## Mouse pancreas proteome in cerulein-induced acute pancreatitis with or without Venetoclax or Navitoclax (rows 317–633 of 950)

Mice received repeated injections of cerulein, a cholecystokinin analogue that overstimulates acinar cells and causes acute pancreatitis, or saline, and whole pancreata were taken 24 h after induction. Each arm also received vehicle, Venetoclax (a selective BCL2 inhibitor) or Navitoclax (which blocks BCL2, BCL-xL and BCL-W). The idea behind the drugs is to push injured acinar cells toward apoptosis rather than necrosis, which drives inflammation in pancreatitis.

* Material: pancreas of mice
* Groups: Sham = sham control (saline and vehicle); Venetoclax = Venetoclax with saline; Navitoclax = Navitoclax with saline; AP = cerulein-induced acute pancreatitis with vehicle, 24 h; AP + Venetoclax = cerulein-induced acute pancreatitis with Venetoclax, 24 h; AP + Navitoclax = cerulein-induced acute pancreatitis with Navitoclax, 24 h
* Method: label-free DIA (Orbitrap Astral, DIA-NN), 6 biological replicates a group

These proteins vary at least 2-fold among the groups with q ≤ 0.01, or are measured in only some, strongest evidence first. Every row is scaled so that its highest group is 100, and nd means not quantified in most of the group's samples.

gene_name	accession	description	Sham	Venetoclax	Navitoclax	AP	AP + Venetoclax	AP + Navitoclax
Serpina6	Q06770	Corticosteroid-binding globulin	26	30	38	79	100	96
F10	O88947	Coagulation factor X	26	30	44	71	88	100
Mlkl	Q9D2Y4	Mixed lineage kinase domain-like protein	26	38	57	53	90	100
Arrdc1	Q99KN1	Arrestin domain-containing protein 1	47	57	54	80	86	100
Sfn	O70456	14-3-3 protein sigma	32	35	37	65	75	100
Parp3	Q3ULW8	Protein mono-ADP-ribosyltransferase PARP3	26	50	76	93	100	93
Apoa1	Q00623	Apolipoprotein A-I	30	42	65	100	64	100
Mbl2	P41317	Mannose-binding protein C	21	36	42	70	85	100
Dab2	P98078	Disabled homolog 2	25	52	82	41	91	100
Gpx3	P46412	Glutathione peroxidase 3	40	45	55	68	91	100
Klkb1	P26262	Plasma kallikrein	29	40	57	69	64	100
Hcls1	P49710	Hematopoietic lineage cell-specific protein	19	48	79	78	82	100
Cda	P56389	Cytidine deaminase	30	37	56	79	100	92
Mug2	P28666	Murinoglobulin-2	39	33	42	100	97	84
C4bpa	P08607	C4b-binding protein	25	49	88	58	66	100
Antxr2	Q6DFX2	Anthrax toxin receptor 2	45	54	58	78	100	95
Unc93b1	Q8VCW4	Protein unc-93 homolog B1	27	40	64	84	100	70
Dock11	A2AF47	Dedicator of cytokinesis protein 11	48	54	69	96	99	100
Slco2a1	Q9EPT5	Solute carrier organic anion transporter family member 2A1	32	40	47	68	90	100
Atp5f1d	Q9D3D9	ATP synthase F(1) complex subunit delta, mitochondrial	100	92	73	49	44	37
Efemp2	Q9WVJ9	EGF-containing fibulin-like extracellular matrix protein 2	29	58	85	76	100	65
Map7d1	A2AJI0	MAP7 domain-containing protein 1	38	53	65	68	87	100
Mtus1	Q5HZI1	Microtubule-associated tumor suppressor 1 homolog	100	92	82	62	49	53
Jak1	P52332	Tyrosine-protein kinase JAK1	46	54	68	85	95	100
Smad1	P70340	Mothers against decapentaplegic homolog 1	48	51	56	83	96	100
Fcn1	O70165	Ficolin-1	26	44	52	56	64	100
Clec2d	Q91V08	C-type lectin domain family 2 member D	36	35	41	85	100	81
Tax1bp3	Q9DBG9	Tax1-binding protein 3	45	53	65	85	96	100
Ptprc	P06800	Receptor-type tyrosine-protein phosphatase C	17	48	73	100	88	86
Eln	P54320	Elastin	28	19	21	67	100	82
Tagln2	Q9WVA4	Transgelin-2	48	58	69	82	100	93
Tfrc	Q62351	Transferrin receptor protein 1	91	100	91	48	49	56
Ceacam1	P31809	Cell adhesion molecule CEACAM1	32	33	33	75	100	97
Pglyrp2	Q8VCS0	N-acetylmuramoyl-L-alanine amidase	28	39	49	68	62	100
Mcmbp	Q8R3C0	Mini-chromosome maintenance complex-binding protein	42	49	65	69	87	100
Rnase4	Q9JJH1	Ribonuclease 4	36	46	59	89	100	89
Os9	Q8K2C7	Protein OS-9	99	100	84	57	46	46
Igkv9-120	P01639	Immunoglobulin kappa chain variable 9-120	11	nd	28	64	68	100
Slc38a5	Q3U1J0	Sodium-coupled neutral amino acid transporter 5	97	100	66	71	33	51
Cttnbp2nl	Q99LJ0	CTTNBP2 N-terminal-like protein	39	53	55	80	97	100
Lgals9	O08573	Galectin-9	27	49	73	53	100	59
Msh6	P54276	DNA mismatch repair protein Msh6	48	57	62	85	93	100
Rap2b	P61226	Ras-related protein Rap-2b	48	51	58	79	99	100
Igkc	P01837	Immunoglobulin kappa constant	21	26	46	69	100	90
Serpinf1	P97298	Pigment epithelium-derived factor	31	44	62	66	76	100
Sting1	Q3TBT3	Stimulator of interferon genes protein	26	51	77	72	91	100
Apoe	P08226	Apolipoprotein E	27	42	57	74	87	100
Edf1	Q9JMG1	Endothelial differentiation-related factor 1	100	95	87	54	50	50
Ifi35	Q9D8C4	Interferon-induced 35 kDa protein homolog	28	48	63	69	100	71
Lipa	Q9Z0M5	Lysosomal acid lipase/cholesteryl ester hydrolase	31	53	90	86	100	90
Abhd5	Q9DBL9	1-acylglycerol-3-phosphate O-acyltransferase ABHD5	36	49	45	88	100	84
Mug1	P28665	Murinoglobulin-1	30	45	68	79	63	100
St14	P56677	Suppressor of tumorigenicity 14 protein homolog	50	53	54	91	99	100
Ighv6-6	A0A075B5T3	Immunoglobulin heavy variable 6-6	19	28	43	38	75	100
Tmsb4x	P20065	Thymosin beta-4	25	34	53	74	100	85
Lig1	P37913	DNA ligase 1	31	39	62	62	80	100
Cul7	Q8VE73	Cullin-7	48	50	64	87	94	100
Rnf5	O35445	E3 ubiquitin-protein ligase RNF5	100	96	88	55	48	50
Dnajc12	Q9R022	DnaJ homolog subfamily C member 12	92	100	80	47	47	38
Polk	Q9QUG2	DNA polymerase kappa	30	53	39	70	83	100
Slfn5	Q8CBA2	Schlafen family member 5	31	54	63	62	100	79
Dnajb9	Q9QYI6	DnaJ homolog subfamily B member 9	43	40	46	83	83	100
Spink1	P09036	Serine protease inhibitor Kazal-type 1	35	50	43	100	97	75
Ftl1	P29391	Ferritin light chain 1	35	36	47	100	92	97
P4ha2	Q60716	Prolyl 4-hydroxylase subunit alpha-2	33	50	79	63	100	97
Ppp4r4	Q8C0Y0	Serine/threonine-protein phosphatase 4 regulatory subunit 4	89	100	82	53	46	50
Ear2	P97425	Eosinophil cationic protein 2	10	51	71	100	75	55
Zfand3	Q497H0	AN1-type zinc finger protein 3	41	26	70	92	88	100
Ocln	Q61146	Occludin	47	46	57	87	87	100
Orm2	P07361	Alpha-1-acid glycoprotein 2	nd	24	88	20	59	100
Elapor1	A2AFS3	Endosome/lysosome-associated apoptosis and autophagy regulator 1	100	92	85	60	59	46
Gpld1	O70362	Phosphatidylinositol-glycan-specific phospholipase D	35	47	73	87	72	100
Igkv8-27	A0A075B5N4	Immunoglobulin kappa chain variable 8-27	25	24	41	80	70	100
Itga2	Q62469	Integrin alpha-2	22	nd	nd	45	70	100
Ccpg1	Q640L3	Cell cycle progression protein 1	100	99	80	55	56	48
Mbd1	Q9Z2E2	Methyl-CpG-binding domain protein 1	53	49	58	86	100	99
Noxa1	Q8CJ00	NADPH oxidase activator 1	22	62	100	45	40	24
C1qc	Q02105	Complement C1q subcomponent subunit C	26	55	67	53	100	93
Atp5pf	P97450	ATP synthase peripheral stalk subunit F6, mitochondrial	100	93	78	56	47	43
Rsad2	Q8CBB9	S-adenosylmethionine-dependent nucleotide dehydratase RSAD2	nd	25	37	52	100	57
Frmd8	Q3UFK8	FERM domain-containing protein 8	49	58	64	89	100	97
Trex1	Q91XB0	Three-prime repair exonuclease 1	19	38	61	51	100	75
Mtfr1l	Q9CWE0	Mitochondrial fission regulator 1-like	100	100	80	58	56	47
Myadm	O35682	Myeloid-associated differentiation marker	31	40	45	83	96	100
Htra1	Q9R118	Serine protease HTRA1	27	45	59	57	100	84
Slc7a8	Q9QXW9	Large neutral amino acids transporter small subunit 2	100	83	74	61	41	47
Glt28d2	Q8BML3	UDP-N-acetylglucosamine transferase subunit ALG13	98	100	27	79	79	42
Fam177a1	Q8BR63	Protein FAM177A1	45	50	56	80	96	100
Slc25a24	Q8BMD8	Mitochondrial adenyl nucleotide antiporter SLC25A24	42	47	61	71	92	100
Fbxo6	Q9QZN4	F-box only protein 6	48	60	67	83	90	100
Isg15	Q64339	Ubiquitin-like protein ISG15	27	64	79	36	100	51
Tapbp	Q9R233	Tapasin	29	43	62	80	100	62
Cfhr1	Q61406	Complement factor H-related 1	32	44	56	67	87	100
Ttr	P07309	Transthyretin	37	37	42	100	80	100
Dnmt3a	O88508	DNA (cytosine-5)-methyltransferase 3A	42	48	58	86	96	100
Chchd2	Q9D1L0	Coiled-coil-helix-coiled-coil-helix domain-containing protein 2	92	100	71	54	48	41
Mup1	P11588	Major urinary protein 1	18	31	59	25	35	100
Aass	Q99K67	Alpha-aminoadipic semialdehyde synthase, mitochondrial	100	80	67	61	52	46
Lifr	P42703	Leukemia inhibitory factor receptor	38	50	54	72	63	100
C4b	P01029	Complement C4-B	28	53	87	54	74	100
Ang	P21570	Angiogenin	31	46	49	84	100	87
Gatm	Q9D964	Glycine amidinotransferase, mitochondrial	100	98	69	61	50	47
Pak1	O88643	Serine/threonine-protein kinase PAK 1	36	32	39	68	100	87
Upp1	P52624	Uridine phosphorylase 1	45	46	57	93	100	100
Rin1	Q921Q7	Ras and Rab interactor 1	nd	33	36	84	100	100
Dtx3l	Q3UIR3	E3 ubiquitin-protein ligase DTX3L	32	54	67	52	100	63
Afm	O89020	Afamin	28	36	51	77	77	100
Fundc1	Q9DB70	FUN14 domain-containing protein 1	100	90	60	57	49	42
Sirpa	P97797	Tyrosine-protein phosphatase non-receptor type substrate 1	29	53	72	72	100	99
Ces1b	D3Z5G7	Carboxylic ester hydrolase	31	40	67	71	96	100
Ccdc97	Q9DBT3	Coiled-coil domain-containing protein 97	48	59	65	87	91	100
Pyhin1	Q8BV49	Pyrin and HIN domain-containing protein 1	17	41	63	100	94	88
Wipf1	Q8K1I7	WAS/WASL-interacting protein family member 1	30	43	68	73	84	100
Itgav	P43406	Integrin alpha-V	45	51	58	77	88	100
Zeb2	Q9R0G7	Zinc finger E-box-binding homeobox 2	23	63	80	77	85	100
Cotl1	Q9CQI6	Coactosin-like protein	24	47	77	100	82	92
Cfd	P03953	Complement factor D	34	49	62	75	96	100
Vsig2	Q9Z109	V-set and immunoglobulin domain-containing protein 2	100	100	91	37	39	40
Apoa4	P06728	Apolipoprotein A-IV	32	44	55	100	77	87
Ces1c	P23953	Carboxylesterase 1C	33	43	63	91	100	100
Plod1	Q9R0E2	Procollagen-lysine,2-oxoglutarate 5-dioxygenase 1	34	53	78	65	90	100
Igkv1-117	A0A140T8M0	Immunoglobulin kappa variable 1-117	26	28	44	79	96	100
Sel1l	Q9Z2G6	Protein sel-1 homolog 1	100	95	79	65	51	48
Arhgap45	Q3TBD2	Rho GTPase-activating protein 45	24	40	70	100	79	82
Igfals	P70389	Insulin-like growth factor-binding protein complex acid labile subunit	39	55	60	82	85	100
Ctsc	P97821	Dipeptidyl peptidase 1	40	61	77	73	100	81
Serpinh1	P19324	Serpin H1	31	54	96	55	88	100
Lgmn	O89017	Legumain	30	56	88	57	100	75
Anxa1	P10107	Annexin A1	28	56	79	51	83	100
Tap1	P21958	Antigen peptide transporter 1	31	42	54	89	100	78
Acacb	E9Q4Z2	Acetyl-CoA carboxylase 2	100	90	74	71	60	47
Cd5l	Q9QWK4	CD5 antigen-like	26	41	65	57	97	100
Casp7	P97864	Caspase-7	46	58	72	75	100	85
Kdm5a	Q3UXZ9	Lysine-specific demethylase 5A	28	40	60	58	71	100
Hexb	P20060	Beta-hexosaminidase subunit beta	30	56	100	93	95	97
Ifitm2	Q99J93	Interferon-induced transmembrane protein 2	42	65	74	91	100	95
Ctsg	P28293	Cathepsin G	nd	28	46	33	78	100
Tnfaip8l2	Q9D8Y7	Tumor necrosis factor alpha-induced protein 8-like protein 2	25	45	61	100	87	90
Myo1c	Q9WTI7	Unconventional myosin-Ic	45	45	57	100	97	94
Egf	P01132	Pro-epidermal growth factor	100	95	70	54	51	46
Larp1b	F6U5V1	La ribonucleoprotein 1B	100	94	86	63	46	53
Mthfd2	P18155	Bifunctional methylenetetrahydrofolate dehydrogenase/cyclohydrolase, mitochondrial	100	95	78	62	50	53
Igkv6-15	A0A140T8M5	Immunoglobulin kappa variable 6-15	26	31	46	100	94	76
F13b	Q07968	Coagulation factor XIII B chain	33	42	66	70	72	100
Myo1b	P46735	Unconventional myosin-Ib	44	45	46	82	94	100
Lyrm9	Q3UN90	LYR motif-containing protein 9	100	86	69	51	45	51
Trim47	Q8C0E3	E3 ubiquitin-protein ligase TRIM47	42	52	71	81	100	99
Thrsp	Q62264	Thyroid hormone-inducible hepatic protein	37	17	35	100	79	26
Il1rap	Q61730	Interleukin-1 receptor accessory protein	36	46	60	76	85	100
Colgalt1	Q8K297	Procollagen galactosyltransferase 1	30	49	86	65	81	100
Plbd1	Q8VCI0	Phospholipase B-like 1	22	64	97	100	82	83
Hmga1	P17095	High mobility group protein HMG-I/HMG-Y	32	31	29	67	81	100
Krt18	P05784	Keratin, type I cytoskeletal 18	48	51	52	100	96	90
Galns	Q571E4	N-acetylgalactosamine-6-sulfatase	43	60	77	69	100	93
Psmb8	P28063	Proteasome subunit beta type-8	29	52	82	100	98	93
Sptlc2	P97363	Serine palmitoyltransferase 2	50	60	70	79	92	100
F13a1	Q8BH61	Coagulation factor XIII A chain	32	53	75	70	96	100
Apbb1ip	Q8R5A3	Amyloid beta A4 precursor protein-binding family B member 1-interacting protein	23	48	70	85	93	100
Plekho2	Q8K124	Pleckstrin homology domain-containing family O member 2	34	50	73	91	88	100
Ppm1k	Q8BXN7	Protein phosphatase Mn(2+)-dependent 1K	100	81	55	55	46	41
Ighg1	P01869	Ig gamma-1 chain C region, membrane-bound form	24	38	42	86	72	100
Ifi205a	Q8CGE8	Interferon-activable protein 205-A	30	56	77	68	95	100
Selenop	P70274	Selenoprotein P	43	48	63	85	72	100
Gla	P51569	Alpha-galactosidase A	39	48	79	70	100	92
Mmp2	P33434	72 kDa type IV collagenase	31	48	69	57	77	100
Fsaf1	Q8CIL4	40S small subunit processome assembly factor 1	50	47	65	100	82	84
Me1	P06801	NADP-dependent malic enzyme	20	20	32	100	50	45
C2	P21180	Complement C2	36	56	69	76	74	100
Cst3	P21460	Cystatin-C	57	58	48	100	95	86
H2-Q10	P01898	H-2 class I histocompatibility antigen, Q10 alpha chain	33	50	68	100	73	75
Qki	Q9QYS9	KH domain-containing RNA-binding protein QKI	36	47	66	76	84	100
Prodh	Q9WU79	Proline dehydrogenase 1, mitochondrial	100	90	75	71	55	49
Zbp1	Q9QY24	Z-DNA-binding protein 1	17	50	79	35	100	48
Vav1	P27870	Proto-oncogene vav	28	45	73	91	93	100
Smc2	Q8CG48	Structural maintenance of chromosomes protein 2	33	43	68	53	75	100
Slc7a3	P70423	Cationic amino acid transporter 3	58	47	46	100	91	98
Map4k4	P97820	Mitogen-activated protein kinase kinase kinase kinase 4	49	57	70	86	94	100
Ighv4-1	A0A075B5R5	Immunoglobulin heavy variable 4-1	30	30	31	61	51	100
Cox7a2l	Q61387	Cytochrome c oxidase subunit 7A2-like, mitochondrial	100	84	69	57	48	57
Psmb10	O35955	Proteasome subunit beta type-10	33	49	72	100	92	81
P4ha1	Q60715	Prolyl 4-hydroxylase subunit alpha-1	32	52	98	64	93	100
Pzp	Q61838	Pregnancy zone protein	34	60	93	71	69	100
Mgam	A0A571BF69	Sucrase-isomaltase, intestinal	32	51	60	79	65	100
Plcg2	Q8CIH5	1-phosphatidylinositol 4,5-bisphosphate phosphodiesterase gamma-2	40	54	71	95	100	91
Siglec1	Q62230	Sialoadhesin	22	70	100	44	83	55
Gls2	Q571F8	Glutaminase liver isoform, mitochondrial	100	87	77	61	53	50
Itga5	P11688	Integrin alpha-5	43	54	75	64	89	100
Ifih1	Q8R5F7	Interferon-induced helicase C domain-containing protein 1	33	64	75	47	100	61
Heatr5a	Q5PRF0	HEAT repeat-containing protein 5A	48	64	68	86	95	100
Msn	P26041	Moesin	39	54	75	93	92	100
Brsk2	Q69Z98	Serine/threonine-protein kinase BRSK2	100	87	73	63	50	47
Gas2l1	Q8JZP9	GAS2-like protein 1	56	48	64	83	92	100
Rab31	Q921E2	Ras-related protein Rab-31	37	53	75	70	98	100
Hirip3	Q8BLH7	HIRA-interacting protein 3	41	45	61	80	82	100
Cd177	Q8R2S8	CD177 antigen	nd	32	51	21	89	100
Saa2	P05367	Serum amyloid A-2 protein	nd	21	91	18	50	100
Rab11fip1	Q9D620	Rab11 family-interacting protein 1	50	52	66	68	78	100
Cdk1	P11440	Cyclin-dependent kinase 1	18	27	52	34	60	100
Elane	Q3UP87	Neutrophil elastase	nd	32	47	29	77	100
Elovl1	Q9JLJ5	Very long chain fatty acid elongase 1	37	39	35	71	97	100
Cyp51a1	Q8K0C4	Lanosterol 14-alpha demethylase	52	42	71	71	60	100
Mfsd10	Q9D2V8	Major facilitator superfamily domain-containing protein 10	35	41	40	79	85	100
Phldb2	Q8K1N2	Pleckstrin homology-like domain family B member 2	45	47	51	59	80	100
Bcar1	Q61140	Breast cancer anti-estrogen resistance protein 1	46	44	49	79	84	100
Kpna2	P52293	Importin subunit alpha-1	44	49	57	75	65	100
Rcsd1	Q3UZA1	CapZ-interacting protein	30	64	82	90	95	100
Alb	P07724	Albumin	34	42	55	72	85	100
Sh3bp2	Q06649	SH3 domain-binding protein 2	nd	38	41	100	86	99
Map4	P27546	Microtubule-associated protein 4	48	61	80	89	93	100
Masp2	Q91WP0	Mannan-binding lectin serine protease 2	34	36	45	60	82	100
Tead1	P30051	Transcriptional enhancer factor TEF-1	43	45	63	77	96	100
Dbn1	Q9QXS6	Drebrin	38	56	76	63	93	100
Apon	G3X9D6	Apolipoprotein N	26	41	66	56	71	100
Rbp4	Q00724	Retinol-binding protein 4	39	39	50	92	62	100
Apof	Q91V80	Apolipoprotein F	nd	nd	23	56	61	100
P01646	P01646	Ig kappa chain V-V region HP 123E6	26	35	42	53	100	86
Proz	Q9CQW3	Vitamin K-dependent protein Z	24	24	33	58	67	100
Pld4	Q8BG07	5'-3' exonuclease PLD4	32	54	91	99	94	100
Slc1a4	O35874	Neutral amino acid transporter A	100	92	71	64	47	50
Skap2	Q3UND0	Src kinase-associated phosphoprotein 2	27	52	67	61	92	100
Was	P70315	Actin nucleation-promoting factor WAS	28	41	75	100	92	99
Igkv5-48	P01642	Immunoglobulin kappa variable 5-48	27	15	25	42	48	100
Ighv7-1	A0A075B5S2	Immunoglobulin heavy variable 7-1	18	52	64	46	100	96
Scml4	Q80VG1	Sex comb on midleg-like protein 4	98	87	100	nd	29	nd
Ighv1-47	A0A075B5V8	Immunoglobulin heavy variable 1-47	31	20	24	63	100	73
Slit3	Q9WVB4	Slit homolog 3 protein	34	47	73	43	70	100
Dock2	Q8C3J5	Dedicator of cytokinesis protein 2	23	44	70	100	83	83
H2-L	P01897	H-2 class I histocompatibility antigen, L-D alpha chain	34	49	64	88	100	72
Sash3	Q8K352	SAM and SH3 domain-containing protein 3	29	44	66	92	93	100
Tcn2	O88968	Transcobalamin-2	46	60	58	83	96	100
Pdpn	Q62011	Podoplanin	28	55	70	64	100	90
P3h1	Q3V1T4	Prolyl 3-hydroxylase 1	30	50	100	48	80	97
Mapkapk2	P49138	MAP kinase-activated protein kinase 2	48	62	73	85	94	100
Mafk	Q61827	Transcription factor MafK	43	46	52	88	94	100
Grn	P28798	Progranulin	33	49	62	73	100	92
C1qb	P14106	Complement C1q subcomponent subunit B	29	65	78	55	100	93
Fermt3	Q8K1B8	Fermitin family homolog 3	31	52	71	99	93	100
Mtnd4	P03911	NADH-ubiquinone oxidoreductase chain 4	32	32	28	73	86	100
Npl	Q9DCJ9	N-acetylneuraminate lyase	29	58	88	66	93	100
Q9CPS8	Q9CPS8	Small membrane A-kinase anchor protein	100	99	89	52	44	43
Ighg3	A0A1Y7VJN6	Immunoglobulin heavy constant gamma 3	27	34	46	74	73	100
Polr3b	P59470	DNA-directed RNA polymerase III subunit RPC2	50	57	61	86	80	100
H2-Q7	P14429	H-2 class I histocompatibility antigen, Q7 alpha chain	33	54	69	95	100	63
Ptprj	Q64455	Receptor-type tyrosine-protein phosphatase eta	46	55	60	72	91	100
P06330	P06330	Ig heavy chain V region AC38 205.12	25	28	48	49	91	100
Tor3a	Q9ER38	Torsin-3A	32	45	60	62	100	66
Parp9	Q8CAS9	Protein mono-ADP-ribosyltransferase PARP9	37	60	74	55	100	68
Trim21	Q62191	E3 ubiquitin-protein ligase TRIM21	41	59	68	70	100	71
Mcpt4	P21812	Mast cell protease 4	32	21	34	100	87	13
Bcl2l2	P70345	Bcl-2-like protein 2	96	100	80	59	46	50
Mcm5	P49718	DNA replication licensing factor MCM5	32	43	68	62	72	100
Rbms1	Q91W59	RNA-binding motif, single-stranded-interacting protein 1	45	51	73	70	93	100
Ttyh1	Q9D3A9	Protein tweety homolog 1	98	100	73	67	47	52
Prss1l	Q792Y9	trypsin	34	36	30	87	100	53
Tlr2	Q9QUN7	Toll-like receptor 2	36	62	80	82	100	96
Sulf2	Q8CFG0	Extracellular sulfatase Sulf-2	nd	nd	41	82	100	79
F5	O88783	Coagulation factor V	nd	36	38	53	50	100
Cntrob	Q8CB62	Centrobin	nd	100	nd	nd	16	nd
Cpeb3	Q7TN99	Cytoplasmic polyadenylation element-binding protein 3	100	85	79	67	52	33
Mical1	Q8VDP3	[F-actin]-monooxygenase MICAL1	37	55	79	100	86	88
Ctrb1	Q9CR35	Chymotrypsinogen B	54	56	47	94	100	77
Clps	Q9CQC2	Colipase	93	100	60	49	53	34
Fosl2	P47930	Fos-related antigen 2	nd	nd	28	55	70	100
Cpa3	P15089	Mast cell carboxypeptidase A	27	18	26	96	100	20
Wipi1	Q8R3E3	WD repeat domain phosphoinositide-interacting protein 1	93	100	65	46	47	51
Myo1g	Q5SUA5	Unconventional myosin-Ig	30	37	59	100	96	86
Tap2	P36371	Antigen peptide transporter 2	35	47	60	88	100	72
Junb	P09450	Transcription factor JunB	nd	nd	nd	50	62	100
Pnlip	Q6P8U6	Pancreatic triacylglycerol lipase	100	91	59	76	56	36
Apaf1	O88879	Apoptotic protease-activating factor 1	45	64	67	83	92	100
Igha	A0A0A6YXW6	Immunoglobulin heavy constant alpha	27	18	100	54	32	35
Nckap1l	Q8K1X4	Nck-associated protein 1-like	30	46	79	97	96	100
H2-T23	P06339	H-2 class I histocompatibility antigen, D-37 alpha chain	31	59	63	57	100	61
Chchd4	Q8VEA4	Mitochondrial intermembrane space import and assembly protein 40	99	100	76	63	54	46
C1qa	P98086	Complement C1q subcomponent subunit A	32	56	75	59	100	87
Ighv1-81	A0A075B5Y4	Immunoglobulin heavy variable 1-81	24	27	48	48	96	100
Stat2	Q9WVL2	Signal transducer and activator of transcription 2	36	65	77	49	100	54
Erap1	Q9EQH2	Endoplasmic reticulum aminopeptidase 1	43	59	79	88	100	88
Msmo1	Q9CRA4	Methylsterol monooxygenase 1	52	52	45	91	89	100
Relb	Q04863	Transcription factor RelB	nd	39	56	72	85	100
Soat1	Q61263	Sterol O-acyltransferase 1	27	37	44	62	100	93
Pdlim2	Q8R1G6	PDZ and LIM domain protein 2	48	54	67	100	94	88
Lbr	Q3U9G9	Delta(14)-sterol reductase LBR	46	45	56	90	99	100
Pamr1	Q8BU25	Inactive serine protease PAMR1	29	nd	nd	100	76	74
Tdrkh	Q80VL1	Tudor and KH domain-containing protein	100	85	64	65	49	47
Stk4	Q9JI11	Serine/threonine-protein kinase 4	36	55	71	100	90	93
H6pd	Q8CFX1	GDH/6PGL endoplasmic bifunctional protein	38	55	77	73	77	100
Ifit1	Q64282	Antiviral innate immune response effector IFIT1	28	61	76	34	100	44
Phf11	A6H5X4	PHD finger protein 11	24	58	80	40	100	60
Sparcl1	P70663	SPARC-like protein 1	45	44	64	67	81	100
Bst2	Q8R2Q8	Bone marrow stromal antigen 2	31	55	54	42	100	51
Pold3	Q9EQ28	DNA polymerase delta subunit 3	48	63	73	83	100	95
Pglyrp1	O88593	Peptidoglycan recognition protein 1	nd	30	41	21	69	100
Ifnar2	O35664	Interferon alpha/beta receptor 2	43	56	73	87	89	100
Emb	P21995	Embigin	32	33	59	50	92	100
Pla2g4a	P47713	Cytosolic phospholipase A2	39	62	91	69	93	100
Anxa2	P07356	Annexin A2	49	56	67	89	100	96
P01675	P01675	Ig kappa chain V-VI region XRPC 44	29	38	39	61	85	100
Gan	Q8CA72	Gigaxonin	49	66	70	85	93	100
Bak1	O08734	Bcl-2 homologous antagonist/killer	39	57	77	94	95	100
Aldh3b1	Q80VQ0	Aldehyde dehydrogenase family 3 member B1	32	46	62	79	81	100
Peak1	Q69Z38	Inactive tyrosine-protein kinase PEAK1	48	56	68	98	89	100
Ctbs	Q8R242	Di-N-acetylchitobiase	46	62	83	71	100	94
Ms4a4c	Q9D3F6	MS4A4C protein	nd	nd	34	36	100	47
Serpini1	O35684	Neuroserpin	48	64	51	100	98	88
Alg8	Q6P8H8	Dolichyl pyrophosphate Glc1Man9GlcNAc2 alpha-1,3-glucosyltransferase	48	37	41	83	95	100
P01654	P01654	Ig kappa chain V-III region PC 2880/PC 1229	24	38	53	96	92	100
Ptgr1	Q91YR9	Prostaglandin reductase 1	49	63	62	64	100	94
Dclk1	Q9JLM8	Serine/threonine-protein kinase DCLK1	35	64	89	66	77	100
Selenos	Q9BCZ4	Selenoprotein S	100	85	77	60	49	56
Cbl	P22682	E3 ubiquitin-protein ligase CBL	47	64	72	82	89	100
Kct2	Q8K201	Keratinocyte-associated transmembrane protein 2	44	53	67	62	89	100
Mmp9	P41245	Matrix metalloproteinase-9	nd	38	50	22	82	100
Mndal	D0QMC3	Myeloid cell nuclear differentiation antigen-like protein	38	60	80	99	100	86
Serpinb2	P12388	Plasminogen activator inhibitor 2, macrophage	18	55	100	31	58	54
Ehbp1l1	Q99MS7	EH domain-binding protein 1-like protein 1	40	63	86	87	88	100
Pcna	P17918	Proliferating cell nuclear antigen	45	61	80	66	100	89